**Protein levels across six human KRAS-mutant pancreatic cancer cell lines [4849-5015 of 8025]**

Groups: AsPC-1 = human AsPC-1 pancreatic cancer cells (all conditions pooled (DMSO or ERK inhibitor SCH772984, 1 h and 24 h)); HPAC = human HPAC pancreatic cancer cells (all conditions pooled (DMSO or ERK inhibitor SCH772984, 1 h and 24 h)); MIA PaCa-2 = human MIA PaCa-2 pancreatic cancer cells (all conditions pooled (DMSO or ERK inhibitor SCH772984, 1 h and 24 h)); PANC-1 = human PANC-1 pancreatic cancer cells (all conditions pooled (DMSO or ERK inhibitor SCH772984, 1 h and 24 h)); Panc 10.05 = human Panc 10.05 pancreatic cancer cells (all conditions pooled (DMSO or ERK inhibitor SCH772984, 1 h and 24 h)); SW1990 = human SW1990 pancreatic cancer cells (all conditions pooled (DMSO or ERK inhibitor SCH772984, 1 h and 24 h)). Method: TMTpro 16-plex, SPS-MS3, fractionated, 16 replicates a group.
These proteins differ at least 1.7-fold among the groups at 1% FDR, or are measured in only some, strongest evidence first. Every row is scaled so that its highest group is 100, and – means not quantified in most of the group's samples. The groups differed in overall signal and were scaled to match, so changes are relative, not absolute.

| Symbol | Protein id | Description | AsPC-1 | HPAC | MIA PaCa-2 | PANC-1 | Panc 10.05 | SW1990 |
| --- | --- | --- | --- | --- | --- | --- | --- | --- |
| CAPS | Q13938 | Calcyphosin | – | 16 | – | – | – | 100 |
| MECR | Q9BV79 | Enoyl-[acyl-carrier-protein] reductase, mitochondrial | 31 | 40 | 65 | 30 | 100 | 22 |
| TM9SF4 | Q92544 | Transmembrane 9 superfamily member 4 | 30 | 22 | 27 | 100 | 30 | 39 |
| STX18 | Q9P2W9 | Syntaxin-18 | 67 | 66 | 71 | 22 | 100 | 33 |
| GDPD1 | Q8N9F7 | Lysophospholipase D GDPD1 | – | 18 | – | – | 100 | – |
| ACSL1 | P33121 | Long-chain-fatty-acid--CoA ligase 1 | 22 | 100 | 64 | 66 | 57 | 24 |
| UBE2B | P63146 | Ubiquitin-conjugating enzyme E2 B | 39 | 100 | 22 | 68 | 38 | – |
| LIN37 | Q96GY3 | Protein lin-37 homolog | – | 97 | 100 | 53 | 100 | 22 |
| GLS | O94925 | Glutaminase kidney isoform, mitochondrial | 92 | 59 | 22 | 35 | 36 | 100 |
| UBR2 | Q8IWV8 | E3 ubiquitin-protein ligase UBR2 | 22 | 79 | 61 | 72 | 52 | 100 |
| OPTN | Q96CV9 | Optineurin | 100 | 22 | 65 | 84 | 81 | 98 |
| PBLD | P30039 | Phenazine biosynthesis-like domain-containing protein | 72 | – | – | 100 | 22 | 24 |
| OXLD1 | Q5BKU9 | Oxidoreductase-like domain-containing protein 1 | 58 | – | 100 | – | 29 | 22 |
| LRRC47 | Q8N1G4 | Leucine-rich repeat-containing protein 47 | 48 | 97 | 63 | 100 | 22 | 62 |
| CBR4 | Q8N4T8 | 3-oxoacyl-[acyl-carrier-protein] reductase | 100 | 100 | 22 | 39 | 23 | 35 |
| PACSIN2 | Q9UNF0 | Protein kinase C and casein kinase substrate in neurons protein 2 | 37 | 100 | 22 | 34 | 35 | 41 |
| ATP11A | P98196 | Phospholipid-transporting ATPase IH | 33 | 63 | 93 | 22 | 63 | 100 |
| PDCD5 | O14737 | Programmed cell death protein 5 | 22 | 25 | 60 | 100 | 46 | 49 |
| TMCC3 | Q9ULS5 | Transmembrane and coiled-coil domain protein 3 | 100 | 26 | – | – | 35 | 22 |
| MYO19 | Q96H55 | Unconventional myosin-XIX | 100 | 49 | 22 | 23 | 83 | 39 |
| GCLC | P48506 | Glutamate--cysteine ligase catalytic subunit | 100 | 92 | 22 | 32 | 45 | 48 |
| ATP6V1B2 | P21281 | V-type proton ATPase subunit B, brain isoform | 34 | 32 | 55 | 22 | 47 | 100 |
| TPT1 | P13693 | Translationally-controlled tumor protein | 22 | 39 | 81 | 58 | 34 | 100 |
| ARID3A | Q99856 | AT-rich interactive domain-containing protein 3A | 19 | – | 100 | 37 | – | – |
| NME1 | P15531 | Nucleoside diphosphate kinase A | 100 | 36 | 27 | 38 | 22 | 50 |
| MRPL58 | Q14197 | Large ribosomal subunit protein mL62 | 58 | 22 | 49 | 36 | 100 | 67 |
| TOP2B | Q02880 | DNA topoisomerase 2-beta | 61 | 100 | 62 | 31 | 22 | 40 |
| RSF1 | Q96T23 | Remodeling and spacing factor 1 | 40 | 56 | 62 | 96 | 22 | 100 |
| PDCD10 | Q9BUL8 | Programmed cell death protein 10 | 100 | 67 | 22 | 28 | 47 | 34 |
| ING2 | Q9H160 | Inhibitor of growth protein 2 | 60 | 29 | – | 100 | – | 22 |
| CSTF3 | Q12996 | Cleavage stimulation factor subunit 3 | 25 | 63 | 100 | 65 | 47 | 22 |
| KCTD1 | Q719H9 | BTB/POZ domain-containing protein KCTD1 | 100 | – | 21 | 64 | – | – |
| ACOT1/ACOT2 | Q86TX2 | Acyl-coenzyme A thioesterase 1 | 71 | 28 | 22 | 46 | 37 | 100 |
| PHIP | Q8WWQ0 | PH-interacting protein | 22 | 79 | 97 | 54 | 100 | 29 |
| EPB41L2 | O43491 | Band 4.1-like protein 2 | 93 | 22 | 35 | 100 | 67 | 45 |
| PEBP1 | P30086 | Phosphatidylethanolamine-binding protein 1 | 100 | 22 | 57 | 29 | 46 | – |
| GSTT1 | P30711 | Glutathione S-transferase theta-1 | – | 66 | 22 | 100 | – | – |
| PRPF38B | Q5VTL8 | Pre-mRNA-splicing factor 38B | 22 | 100 | 94 | 48 | 97 | 38 |
| PHF3 | Q92576 | PHD finger protein 3 | 22 | 40 | 100 | 66 | 73 | 46 |
| LIMK2 | P53671 | LIM domain kinase 2 | – | 100 | – | 28 | 22 | 87 |
| HOMER1 | Q86YM7 | Homer protein homolog 1 | 34 | 56 | 22 | 100 | 34 | 29 |
| CAPG | P40121 | Macrophage-capping protein | 85 | 29 | 37 | 27 | 23 | 100 |
| IRGQ | Q8WZA9 | Immunity-related GTPase family Q protein | 43 | 100 | 84 | 45 | 23 | 59 |
| ARMCX3 | Q9UH62 | Armadillo repeat-containing X-linked protein 3 | – | 73 | 100 | 23 | 47 | 62 |
| DDX28 | Q9NUL7 | Probable ATP-dependent RNA helicase DDX28 | 81 | 42 | 67 | 41 | 100 | 23 |
| CENPP | Q6IPU0 | Centromere protein P | 41 | 100 | 23 | – | 32 | 64 |
| DNAL1 | Q4LDG9 | Dynein axonemal light chain 1 | – | 23 | 52 | – | – | 100 |
| PLRG1 | O43660 | Pleiotropic regulator 1 | 23 | 51 | 34 | 47 | 100 | 40 |
| CPNE1 | Q99829 | Copine-1 | 23 | 46 | – | 49 | 34 | 100 |
| PRDX5 | P30044 | Peroxiredoxin-5, mitochondrial | 64 | 62 | 23 | 61 | 100 | 99 |
| GPATCH4 | Q5T3I0 | G patch domain-containing protein 4 | 23 | 45 | 59 | 100 | 61 | 56 |
| GPX4 | P36969 | Phospholipid hydroperoxide glutathione peroxidase GPX4 | 48 | 88 | 23 | 56 | 94 | 100 |
| H4C1 | P62805 | Histone H4 | 32 | 49 | 23 | 23 | 100 | 55 |
| LSM12 | Q3MHD2 | Protein LSM12 | 39 | 29 | 23 | 29 | 46 | 100 |
| HNRNPLL | Q8WVV9 | Heterogeneous nuclear ribonucleoprotein L-like | 52 | 59 | 100 | 50 | 23 | 26 |
| MTMR1 | Q13613 | Phosphatidylinositol-3-phosphate phosphatase MTMR1 | 28 | 32 | 58 | 44 | 100 | 23 |
| MED23 | Q9ULK4 | Mediator of RNA polymerase II transcription subunit 23 | 38 | 31 | 100 | 39 | 50 | 23 |
| KBTBD2 | Q8IY47 | Kelch repeat and BTB domain-containing protein 2 | 51 | 23 | 87 | 71 | 100 | 69 |
| PEX13 | Q92968 | Peroxisomal membrane protein PEX13 | 100 | 25 | 29 | 24 | 81 | 23 |
| AP5S1 | Q9NUS5 | AP-5 complex subunit sigma-1 | 100 | 32 | 72 | 23 | 68 | 50 |
| MAST2 | Q6P0Q8 | Microtubule-associated serine/threonine-protein kinase 2 | 64 | 100 | 48 | 52 | – | 23 |
| VDAC3 | Q9Y277 | Non-selective voltage-gated ion channel VDAC3 | 83 | 100 | 66 | 23 | 26 | 52 |
| MTCH1 | Q9NZJ7 | Mitochondrial carrier homolog 1 | 85 | 89 | 23 | 99 | 70 | 100 |
| VTI1B | Q9UEU0 | Vesicle transport through interaction with t-SNAREs homolog 1B | 23 | 28 | 37 | 23 | 100 | 24 |
| P4HB | P07237 | Protein disulfide-isomerase | 23 | 38 | 23 | 24 | 34 | 100 |
| GPCPD1 | Q9NPB8 | Glycerophosphocholine phosphodiesterase GPCPD1 | 85 | 23 | 100 | – | – | 66 |
| ITPKB | P27987 | Inositol-trisphosphate 3-kinase B | 60 | – | – | 22 | – | 100 |
| ABHD15 | Q6UXT9 | Protein ABHD15 | – | – | 78 | 100 | 37 | 23 |
| LAMTOR5 | O43504 | Ragulator complex protein LAMTOR5 | 45 | 100 | 67 | 23 | 38 | 65 |
| NUP50 | Q9UKX7 | Nuclear pore complex protein Nup50 | 36 | 47 | 35 | 23 | 100 | 47 |
| MTAP | Q13126 | S-methyl-5'-thioadenosine phosphorylase | 39 | 97 | – | – | 100 | 23 |
| CDC42BPA | Q5VT25 | Serine/threonine-protein kinase MRCK alpha | 23 | 58 | 100 | 25 | 76 | 40 |
| ZC3HAV1L | Q96H79 | Zinc finger CCCH-type antiviral protein 1-like | 31 | 23 | 100 | 76 | 34 | 32 |
| NDUFA2 | O43678 | NADH dehydrogenase [ubiquinone] 1 alpha subcomplex subunit 2 | 82 | 54 | 27 | 47 | 23 | 100 |
| PLIN4 | Q96Q06 | Perilipin-4 | – | 18 | – | 100 | 19 | – |
| SLC25A3 | Q00325 | Solute carrier family 25 member 3 | 100 | 45 | 27 | 45 | 37 | 23 |
| URB1 | O60287 | Nucleolar pre-ribosomal-associated protein 1 | 28 | 35 | 100 | 37 | 58 | 23 |
| ATP1A1 | P05023 | Sodium/potassium-transporting ATPase subunit alpha-1 | 61 | 76 | 30 | 23 | 29 | 100 |
| INO80E | Q8NBZ0 | INO80 complex subunit E | 100 | 24 | 23 | 43 | 83 | 28 |
| DRAP1 | Q14919 | Dr1-associated corepressor | 32 | 38 | 100 | 23 | 83 | 36 |
| SH3BGR | P55822 | SH3 domain-binding glutamic acid-rich protein | – | 22 | – | 100 | – | – |
| NECTIN2 | Q92692 | Nectin-2 | 23 | 100 | 55 | 50 | 36 | 59 |
| SNX17 | Q15036 | Sorting nexin-17 | 23 | 70 | 92 | 51 | 33 | 100 |
| ADNP2 | Q6IQ32 | Activity-dependent neuroprotector homeobox protein 2 | – | 78 | – | 56 | 100 | 23 |
| PFDN6 | O15212 | Prefoldin subunit 6 | 62 | 24 | 23 | 81 | 46 | 100 |
| GMDS | O60547 | GDP-mannose 4,6 dehydratase | 54 | 65 | 44 | 23 | 100 | 70 |
| ERBIN | Q96RT1 | Erbin | 73 | 100 | 23 | 39 | 80 | 30 |
| RPE | Q96AT9 | Ribulose-phosphate 3-epimerase | 30 | 100 | 23 | 27 | 59 | 37 |
| RAD51AP1 | Q96B01 | RAD51-associated protein 1 | 18 | 72 | 100 | 35 | 48 | 67 |
| PTRH1 | Q86Y79 | Peptidyl-tRNA hydrolase | 71 | 100 | 52 | 33 | 26 | 23 |
| PNPLA6 | Q8IY17 | Patatin-like phospholipase domain-containing protein 6 | 52 | 25 | 100 | 55 | 23 | 48 |
| SMAD2 | Q15796 | Mothers against decapentaplegic homolog 2 | 23 | 63 | 100 | 59 | 51 | 40 |
| DCUN1D4 | Q92564 | DCN1-like protein 4 | 100 | – | 23 | 58 | 23 | 65 |
| CKS2 | P33552 | Cyclin-dependent kinases regulatory subunit 2 | 74 | 100 | 38 | 55 | 31 | 23 |
| SMYD2 | Q9NRG4 | N-lysine methyltransferase SMYD2 | 100 | 96 | 28 | 23 | 34 | 31 |
| MRPL22 | Q9NWU5 | Large ribosomal subunit protein uL22m | 89 | 23 | 56 | 52 | 100 | 62 |
| CACUL1 | Q86Y37 | CDK2-associated and cullin domain-containing protein 1 | 30 | 100 | 68 | 57 | 74 | 23 |
| PI4KB | Q9UBF8 | Phosphatidylinositol 4-kinase beta | 23 | 34 | 100 | 69 | 64 | 31 |
| FAM76A | Q8TAV0 | Protein FAM76A | 66 | 46 | 31 | 23 | 23 | 100 |
| COPG2 | Q9UBF2 | Coatomer subunit gamma-2 | 37 | 100 | 23 | 33 | 51 | 46 |
| PIGT | Q969N2 | GPI-anchor transamidase component PIGT | 52 | 79 | 42 | 23 | 33 | 100 |
| MIPEP | Q99797 | Mitochondrial intermediate peptidase | 100 | 78 | 91 | 36 | 23 | 28 |
| DNAAF2 | Q9NVR5 | Protein kintoun | – | 30 | 48 | 100 | 36 | 23 |
| EGLN1 | Q9GZT9 | Egl nine homolog 1 | 33 | 23 | 69 | 100 | 47 | 33 |
| EPG5 | Q9HCE0 | Ectopic P granules protein 5 homolog | 43 | 23 | 51 | 100 | 52 | 24 |
| MECP2 | P51608 | Methyl-CpG-binding protein 2 | 45 | 23 | 71 | 82 | 51 | 100 |
| SECTM1 | Q8WVN6 | Secreted and transmembrane protein 1 | 100 | 9 | 9 | – | 39 | 41 |
| RBBP7 | Q16576 | Histone-binding protein RBBP7 | 31 | 33 | 43 | 23 | 39 | 100 |
| UBE2W | Q96B02 | Ubiquitin-conjugating enzyme E2 W | 61 | 100 | 25 | 23 | – | 35 |
| EIF1AD | Q8N9N8 | Probable RNA-binding protein EIF1AD | 91 | 96 | 48 | 68 | 23 | 100 |
| NUDT16L1 | Q9BRJ7 | Tudor-interacting repair regulator protein | 23 | 52 | 100 | 86 | 67 | 63 |
| COL7A1 | Q02388 | Collagen alpha-1(VII) chain | 91 | – | 14 | – | – | 100 |
| AMMECR1L | Q6DCA0 | AMMECR1-like protein | – | – | 100 | 23 | 73 | 71 |
| LRWD1 | Q9UFC0 | Leucine-rich repeat and WD repeat-containing protein 1 | 77 | 40 | 66 | 100 | 23 | 44 |
| UNG | P13051 | Uracil-DNA glycosylase | 89 | 68 | 78 | 100 | 44 | 23 |
| GJB2 | P29033 | Gap junction beta-2 protein | 42 | 56 | – | 20 | 100 | – |
| NTN4 | Q9HB63 | Netrin-4 | – | 100 | 50 | 91 | 23 | 25 |
| SLC39A7 | Q92504 | Zinc transporter SLC39A7 | 24 | 23 | – | 53 | – | 100 |
| AP1M1 | Q9BXS5 | AP-1 complex subunit mu-1 | 84 | 23 | 100 | 54 | 69 | 93 |
| ACY1 | Q03154 | Aminoacylase-1 | 93 | 100 | 43 | 23 | 25 | 39 |
| TRAPPC1 | Q9Y5R8 | Trafficking protein particle complex subunit 1 | 23 | 31 | 100 | 67 | 37 | 53 |
| CSTF2 | P33240 | Cleavage stimulation factor subunit 2 | 100 | 36 | 80 | 68 | 43 | 23 |
| ELOA | Q14241 | Elongin-A | 23 | 44 | 100 | 83 | 33 | 33 |
| NDUFB10 | O96000 | NADH dehydrogenase [ubiquinone] 1 beta subcomplex subunit 10 | 47 | 52 | 23 | 32 | 47 | 100 |
| RFC3 | P40938 | Replication factor C subunit 3 | 42 | 78 | 46 | 41 | 100 | 23 |
| SLC25A12 | O75746 | Electrogenic aspartate/glutamate antiporter SLC25A12, mitochondrial | 85 | 23 | 100 | 70 | 51 | 70 |
| GSKIP | Q9P0R6 | GSK3B-interacting protein | 100 | 64 | 23 | 31 | 45 | 45 |
| DPEP1 | P16444 | Dipeptidase 1 | 100 | – | – | – | 13 | – |
| TBC1D10B | Q4KMP7 | TBC1 domain family member 10B | 86 | 23 | 98 | 94 | 100 | 45 |
| TRPT1 | Q86TN4 | tRNA 2'-phosphotransferase 1 | 23 | 55 | 62 | 75 | 38 | 100 |
| FNTB | P49356 | Protein farnesyltransferase subunit beta | 88 | 100 | 38 | 36 | 58 | 23 |
| SPG11 | Q96JI7 | Spatacsin | 84 | 50 | 100 | 34 | 58 | 23 |
| RNF20 | Q5VTR2 | E3 ubiquitin-protein ligase BRE1A | 52 | 100 | 31 | 52 | 23 | 53 |
| GBE1 | Q04446 | 1,4-alpha-glucan-branching enzyme | 100 | 37 | 46 | 23 | 47 | 40 |
| DHCR24 | Q15392 | Delta(24)-sterol reductase | 79 | 100 | 23 | 40 | 48 | 71 |
| SYNJ2BP | P57105 | Synaptojanin-2-binding protein | 39 | 41 | 23 | 100 | 36 | 72 |
| BPTF | Q12830 | Nucleosome-remodeling factor subunit BPTF | 23 | 48 | 100 | 30 | 74 | 41 |
| CHMP4A | Q9BY43 | Charged multivesicular body protein 4a | 46 | 33 | 100 | 62 | 23 | 33 |
| HERC2 | O95714 | E3 ubiquitin-protein ligase HERC2 | 47 | 23 | 59 | 100 | 44 | 87 |
| UBE2I | P63279 | SUMO-conjugating enzyme UBC9 | 100 | 78 | 23 | 32 | 88 | 39 |
| CDKN1B | P46527 | Cyclin-dependent kinase inhibitor 1B | 18 | 52 | 36 | 14 | 100 | 37 |
| CYBC1 | Q9BQA9 | Cytochrome b-245 chaperone 1 | 78 | 23 | 80 | 100 | 68 | 70 |
| PPP1R1B | Q9UD71 | Protein phosphatase 1 regulatory subunit 1B | 100 | – | – | 12 | – | – |
| MRPL2 | Q5T653 | Large ribosomal subunit protein uL2m | 62 | 23 | 69 | 100 | 37 | 30 |
| GTPBP1 | O00178 | GTP-binding protein 1 | 38 | 62 | 43 | 23 | 36 | 100 |
| DPP3 | Q9NY33 | Dipeptidyl peptidase 3 | 100 | 53 | 23 | 73 | 88 | 94 |
| NCLN | Q969V3 | BOS complex subunit NCLN | 55 | 27 | 23 | 41 | 100 | 50 |
| DHRS1 | Q96LJ7 | Dehydrogenase/reductase SDR family member 1 | 23 | 99 | 29 | 33 | 62 | 100 |
| ASPH | Q12797 | Aspartyl/asparaginyl beta-hydroxylase | 100 | 89 | 23 | 42 | 83 | 95 |
| CANT1 | Q8WVQ1 | Soluble calcium-activated nucleotidase 1 | 100 | 87 | 23 | 38 | 36 | 91 |
| HEXD | Q8WVB3 | Hexosaminidase D | – | 18 | 100 | – | – | – |
| SETD2 | Q9BYW2 | Histone-lysine N-methyltransferase SETD2 | 23 | 63 | 73 | 49 | 30 | 100 |
| SNUPN | O95149 | Snurportin-1 | 100 | 29 | 75 | 72 | 77 | 23 |
| CHM | P24386 | Rab proteins geranylgeranyltransferase component A 1 | 100 | 23 | 35 | 55 | 80 | 79 |
| EZR | P15311 | Ezrin | 65 | 100 | 25 | 23 | 32 | 96 |
| SLC25A44 | Q96H78 | Solute carrier family 25 member 44 | 44 | 100 | 58 | 23 | 26 | 37 |
| ZFAND5 | O76080 | AN1-type zinc finger protein 5 | 40 | 30 | 41 | 72 | 100 | 23 |
| MBTPS1 | Q14703 | Membrane-bound transcription factor site-1 protease | 23 | 96 | 84 | – | 100 | – |
| CDC40 | O60508 | Pre-mRNA-processing factor 17 | 100 | 42 | 100 | 56 | 37 | 23 |
| EIF2S2 | P20042 | Eukaryotic translation initiation factor 2 subunit 2 | 45 | 31 | 56 | 36 | 23 | 100 |
| HAUS8 | Q9BT25 | HAUS augmin-like complex subunit 8 | 23 | 52 | 43 | 51 | 53 | 100 |
| RPL29 | P47914 | Large ribosomal subunit protein eL29 | 23 | 100 | 84 | 25 | 96 | 44 |
| MED18 | Q9BUE0 | Mediator of RNA polymerase II transcription subunit 18 | 23 | 40 | 100 | 75 | 48 | 50 |
| ALDH1B1 | P30837 | Aldehyde dehydrogenase X, mitochondrial | 31 | 45 | 66 | 44 | 100 | 23 |
| VPS45 | Q9NRW7 | Vacuolar protein sorting-associated protein 45 | 23 | 28 | 36 | 30 | 23 | 100 |
| LANCL2 | Q9NS86 | LanC-like protein 2 | 100 | 46 | 35 | 96 | 34 | 23 |
| PARN | O95453 | Poly(A)-specific ribonuclease PARN | 100 | 23 | 56 | 74 | 25 | 44 |